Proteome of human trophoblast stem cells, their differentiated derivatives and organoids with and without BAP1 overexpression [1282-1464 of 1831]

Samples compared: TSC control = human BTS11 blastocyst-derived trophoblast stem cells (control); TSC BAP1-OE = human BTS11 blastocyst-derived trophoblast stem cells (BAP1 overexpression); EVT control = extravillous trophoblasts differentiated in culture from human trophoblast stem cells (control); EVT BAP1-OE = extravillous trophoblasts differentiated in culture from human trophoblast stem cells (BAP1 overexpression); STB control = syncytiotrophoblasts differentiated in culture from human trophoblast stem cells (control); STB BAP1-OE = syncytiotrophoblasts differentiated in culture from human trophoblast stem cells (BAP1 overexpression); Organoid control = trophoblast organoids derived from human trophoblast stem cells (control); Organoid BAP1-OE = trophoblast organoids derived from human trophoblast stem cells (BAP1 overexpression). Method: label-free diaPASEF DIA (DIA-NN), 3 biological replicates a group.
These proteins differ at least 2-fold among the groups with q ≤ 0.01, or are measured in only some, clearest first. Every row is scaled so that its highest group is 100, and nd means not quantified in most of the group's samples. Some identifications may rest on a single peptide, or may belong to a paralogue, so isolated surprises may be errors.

Gene name	Protein id	TSC control	TSC BAP1-OE	EVT control	EVT BAP1-OE	STB control	STB BAP1-OE	Organoid control	Organoid BAP1-OE
FHL1	Q13642	57	100	nd	nd	nd	37	nd	nd
UAP1L1	Q3KQV9	84	89	32	33	nd	100	61	75
CEP170B	Q9Y4F5	59	40	62	75	nd	57	82	100
COX7C	P15954	35	37	72	57	40	34	73	100
ESYT1	Q9BSJ8	67	65	52	69	44	50	99	100
TTC13	Q8NBP0	nd	nd	97	100	18	25	nd	50
ENSA/ARPP19	O43768	84	96	85	86	34	53	97	100
ACTBL2	Q562R1	nd	nd	61	72	nd	nd	74	100
FKBP9	O95302	nd	46	82	100	61	99	86	94
GNPDA1	P46926	59	63	97	100	48	59	63	81
NLE1	Q9NVX2	95	100	59	56	47	61	68	60
CAPNS1	P04632	55	62	83	98	49	74	79	100
C8orf33	Q9H7E9	100	83	34	nd	nd	nd	41	47
MYH14	Q7Z406	71	76	40	78	38	74	56	100
BOP1	Q14137	96	100	37	30	59	43	65	67
TBL1X/TBL1Y/TBL1XR1	O60907	100	89	76	67	73	49	89	94
TUBB3/TUBB6	Q13509	56	73	100	94	76	91	52	49
H1-4/H1-3/H1-2	P10412	82	70	79	59	42	38	88	100
AKAP8L	Q9ULX6	54	46	74	66	100	82	71	63
LSM3	P62310	100	87	69	66	50	57	59	52
PACS1	Q6VY07	45	52	68	71	100	91	64	70
POLD3	Q15054	100	83	36	39	44	nd	57	52
VAMP2/VAMP3	P63027	48	49	79	76	100	78	84	87
TACC1/TACC2	O75410	56	41	49	53	100	62	52	51
INSR/IGF1R/INSRR	P06213	41	44	57	68	61	61	100	81
PROCR	Q9UNN8	59	nd	100	80	84	51	47	40
UQCRH	P07919	39	40	57	43	48	48	69	100
CYP20A1	Q6UW02	36	nd	87	100	81	59	68	72
IFT25	Q9Y547	100	73	34	34	nd	nd	42	43
ALDH3A1/ALDH3B1/ALDH3B2/…	P30838	57	49	83	100	30	55	nd	nd
MGST3	O14880	50	49	60	79	53	41	90	100
NAXD	Q8IW45	67	63	92	100	37	63	81	98
RPUSD3	Q6P087	75	nd	nd	33	nd	nd	100	nd
TXLNG	Q9NUQ3	89	100	62	61	79	72	49	52
ARPIN	Q7Z6K5	78	70	100	98	46	77	89	98
COTL1	Q14019	77	83	100	90	73	74	62	47
MTHFD2	P13995	90	100	60	47	51	66	48	51
COMMD4	Q9H0A8	100	74	50	54	44	42	47	40
TOR1AIP2	Q8NFQ8	50	52	80	84	100	86	64	83
MBOAT2	Q6ZWT7	nd	nd	nd	48	36	nd	44	100
ANK3	Q12955	54	53	70	100	49	62	57	55
PFKFB4	Q16877	100	87	96	81	47	58	79	75
MRPL54	Q6P161	71	79	49	43	100	nd	51	49
RRP15	Q9Y3B9	89	100	51	47	50	42	62	65
PGM2L1	Q6PCE3	84	100	38	nd	nd	nd	nd	nd
MT-ND3	P03897	63	50	76	73	40	61	100	98
DECR2	Q9NUI1	85	44	89	100	nd	nd	53	51
PMEL	P40967	100	33	nd	nd	nd	nd	31	nd
RAC1	P63000	46	41	63	61	54	71	74	100
PAK1IP1	Q9NWT1	100	79	41	32	61	38	76	63
PRSS8	Q16651	nd	37	100	92	67	73	64	61
CDKN1A	P38936	59	38	77	69	100	68	40	51
CKS2	P33552	100	75	nd	nd	nd	97	51	49
MT-ND5	P03915	52	57	82	89	43	40	80	100
CDC42BPG	Q6DT37	47	58	87	95	100	93	77	79
ARHGEF2	Q92974	57	45	73	78	59	86	72	100
EHD3	Q9NZN3	39	nd	67	35	100	nd	35	nd
SELENOH	Q8IZQ5	79	79	72	67	49	52	100	93
NMI	Q13287	nd	nd	nd	33	nd	nd	nd	100
TUBA4A	P68366	nd	nd	nd	nd	100	nd	52	33
TIMP2	P16035	42	36	74	62	100	62	59	67
KIAA1671	Q9BY89	55	nd	62	44	100	60	50	nd
VKORC1	Q9BQB6	100	80	76	63	52	43	80	59
CASP4	P49662	nd	nd	75	77	72	69	32	100
KANK4	Q5T7N3	100	67	63	65	nd	61	40	35
MEMO1	Q9Y316	48	61	85	95	61	75	94	100
RPS6KA3/RPS6KA2/RPS6KA1	P51812	100	92	74	81	38	58	90	83
PPP1R10	Q96QC0	62	69	74	67	100	79	59	48
HLA-A	P04439	75	90	88	100	62	57	41	61
DCAF1	Q9Y4B6	60	51	67	59	100	67	50	48
PPP3CC	P48454	65	66	38	59	nd	nd	62	100
DNAJC1	Q96KC8	42	46	95	80	100	79	61	72
NUF2	Q9BZD4	100	93	nd	34	nd	nd	68	74
RBM8A	Q9Y5S9	100	86	51	48	61	58	84	76
PIK3C2B	O00750	nd	nd	75	67	100	nd	48	31
PIEZO1	Q92508	46	nd	78	100	62	68	64	92
GPR32	O75388	nd	nd	100	43	87	34	36	28
FAM3A	P98173	44	nd	100	74	94	nd	88	92
MAX	P61244	100	95	69	53	75	nd	48	52
DCUN1D5	Q9BTE7	97	100	54	42	nd	nd	46	51
IMPDH1	P20839	98	100	61	45	69	56	65	52
HNRNPC	P07910	84	100	28	29	32	35	81	85
POLR1E	Q9GZS1	100	94	47	47	nd	nd	62	49
STAT5B	P51692	nd	nd	80	72	100	82	45	52
ATPAF2	Q8N5M1	90	93	97	100	94	86	71	46
TPPP3	Q9BW30	nd	nd	100	90	70	nd	57	40
SIGLEC6	O43699	41	46	nd	nd	nd	nd	80	100
TLE1/TLE2/TLE3/…	Q04724	59	66	92	75	100	81	54	49
KNOP1	Q1ED39	100	69	55	nd	89	nd	70	46
MRPS18A	Q9NVS2	89	100	71	72	65	66	59	46
MAVS	Q7Z434	36	44	30	47	53	88	93	100
HEG1	Q9ULI3	38	nd	100	70	nd	99	41	50
TMEM214	Q6NUQ4	45	47	86	65	100	59	76	70
DMAC2L	Q99766	nd	44	95	100	92	64	54	76
WDR36	Q8NI36	94	100	38	32	35	34	84	78
CMSS1	Q9BQ75	100	91	62	41	66	nd	59	56
TMEM184B	Q9Y519	36	nd	52	59	100	80	56	40
ITGB5	P18084	63	55	47	56	75	100	81	89
UBE2S	Q16763	82	100	nd	nd	nd	45	nd	nd
OSTC	Q9NRP0	56	45	89	69	100	65	85	81
TAX1BP3	O14907	36	43	68	100	49	87	70	85
ALAS1	P13196	53	100	57	57	94	84	46	45
SERF2	P84101	100	96	88	91	65	69	63	45
DDAH1/DDAH2	O94760	78	100	62	95	44	83	70	61
KIF13B	Q9NQT8	42	nd	51	86	41	48	68	100
MORF4L1	Q9UBU8	100	91	55	nd	48	nd	65	63
PNN	Q9H307	93	100	46	49	61	53	91	91
STT3A/STT3B	P46977	49	57	88	68	100	63	63	54
DNAJA3	Q96EY1	100	95	48	49	68	47	72	79
LPP	Q93052	63	85	44	74	40	100	62	58
GSTZ1	O43708	46	49	95	100	71	72	82	88
ADGRL3	Q9HAR2	37	50	63	74	69	87	100	69
ANKRD13A	Q8IZ07	54	49	82	100	53	45	45	50
NXN	Q6DKJ4	99	100	46	67	48	75	89	67
AK6	Q9Y3D8	100	99	49	52	76	63	51	50
SH2D5	Q6ZV89	75	45	nd	nd	nd	nd	54	100
PDLIM1	O00151	69	72	41	95	36	69	100	100
SAAL1	Q96ER3	100	85	48	40	nd	nd	58	50
PLIN3	O60664	51	49	57	79	64	69	74	100
CYB5B	O43169	87	70	40	47	51	65	90	100
PTGES	O14684	49	53	88	88	69	90	78	100
AEBP2	Q6ZN18	100	nd	45	nd	48	nd	50	35
CEPT1	Q9Y6K0	63	48	100	72	79	58	95	82
BAK1	Q16611	100	94	50	56	42	49	63	69
LAMP2	P13473	45	56	66	60	79	100	54	47
LAP3	P28838	56	48	85	86	50	48	53	100
VDAC1	P21796	53	52	36	37	58	45	96	100
ABTB2	Q8N961	nd	nd	74	68	100	93	52	40
PAWR	Q96IZ0	42	52	70	70	94	100	57	51
SAP18	O00422	100	100	46	41	61	43	85	98
BRAT1	Q6PJG6	90	100	48	46	82	nd	54	76
FBXO22	Q8NEZ5	100	94	83	85	57	38	86	86
GNA12	Q03113	100	86	72	86	67	91	64	45
ABI2	Q9NYB9	100	94	nd	nd	nd	nd	43	39
SYNJ2BP	P57105	81	100	59	64	50	77	99	98
TPK1	Q9H3S4	96	100	62	75	39	59	53	45
TLE4	Q04727	85	100	36	nd	nd	nd	65	67
FMR1	Q06787	57	48	96	84	69	63	99	100
DIMT1	Q9UNQ2	100	95	74	60	68	39	85	73
TBC1D13	Q9NVG8	100	95	67	70	69	77	48	57
SPTBN1	Q01082	59	71	54	92	37	90	92	100
DR1	Q01658	93	79	46	59	60	68	87	100
DDX55	Q8NHQ9	94	89	66	42	100	nd	70	65
EPB41L4B/EPB41L5	Q9H329	33	nd	nd	41	nd	nd	84	100
COL21A1	Q96P44	nd	nd	100	77	55	37	nd	nd
SF3B5	Q9BWJ5	71	65	69	71	56	48	100	84
WWC1	Q8IX03	43	nd	68	75	100	92	76	74
SH3GLB2	Q9NR46	64	60	87	94	71	50	87	100
ANXA2P2/ANXA2	A6NMY6	55	59	52	56	34	39	99	100
SLC29A3	Q9BZD2	nd	nd	70	100	62	nd	nd	30
NPC2	P61916	66	75	70	100	47	71	70	73
TMEM62	Q0P6H9	39	nd	86	84	82	100	87	77
SNW1	Q13573	100	91	52	56	67	44	92	90
MCEE	Q96PE7	36	nd	100	56	nd	nd	nd	42
CYP51A1	Q16850	86	100	53	59	60	79	42	45
DYNLL2	Q96FJ2	51	73	99	100	35	64	57	74
SQSTM1	Q13501	77	72	50	46	74	67	69	100
NT5DC3	Q86UY8	73	96	72	66	67	100	46	44
PYGL/PYGB/PYGM	P06737	66	72	78	88	43	64	83	100
PSG2/PSG3/PSG11	P11465	nd	nd	63	73	100	43	48	91
PLAAT3	P53816	41	53	33	52	53	100	47	56
HINT1	P49773	90	100	82	77	47	72	57	63
RTKN	Q9BST9	63	88	nd	36	nd	95	72	100
PTP4A1	Q93096	66	65	89	72	100	97	51	49
ARPC5L	Q9BPX5	47	40	73	60	100	75	86	94
PHLDB3	Q6NSJ2	52	48	68	nd	90	100	nd	44
RBM22	Q9NW64	81	68	47	39	58	59	81	100
NUDCD3	Q8IVD9	90	100	59	68	50	61	86	86
RRP7A/RRP7BP	Q9Y3A4	100	64	35	43	nd	nd	73	62
JAK1	P23458	nd	nd	100	79	85	94	45	59
PLGRKT	Q9HBL7	42	52	64	72	51	51	87	100
GLUL	P15104	49	83	78	100	74	89	49	52
PLEKHG3	A1L390	63	60	38	48	nd	79	76	100
CFDP1	Q9UEE9	66	48	43	45	45	46	100	83
CNDP2	Q96KP4	93	100	65	65	46	61	74	73
SMPDL3B	Q92485	nd	nd	63	nd	100	78	47	nd
PRKCZ	Q05513	46	nd	66	70	100	57	60	54
UBAP1	Q9NZ09	39	nd	nd	nd	nd	nd	94	100
RBM39	Q14498	82	69	71	48	86	65	100	94
CFI	P05156	nd	nd	nd	30	53	100	21	nd
PCK1/PCK2	P35558	nd	nd	34	41	nd	nd	61	100
ASF1B/ASF1A	Q9NVP2	98	100	63	nd	53	nd	47	nd
ZBED1	O96006	41	43	88	75	100	nd	70	66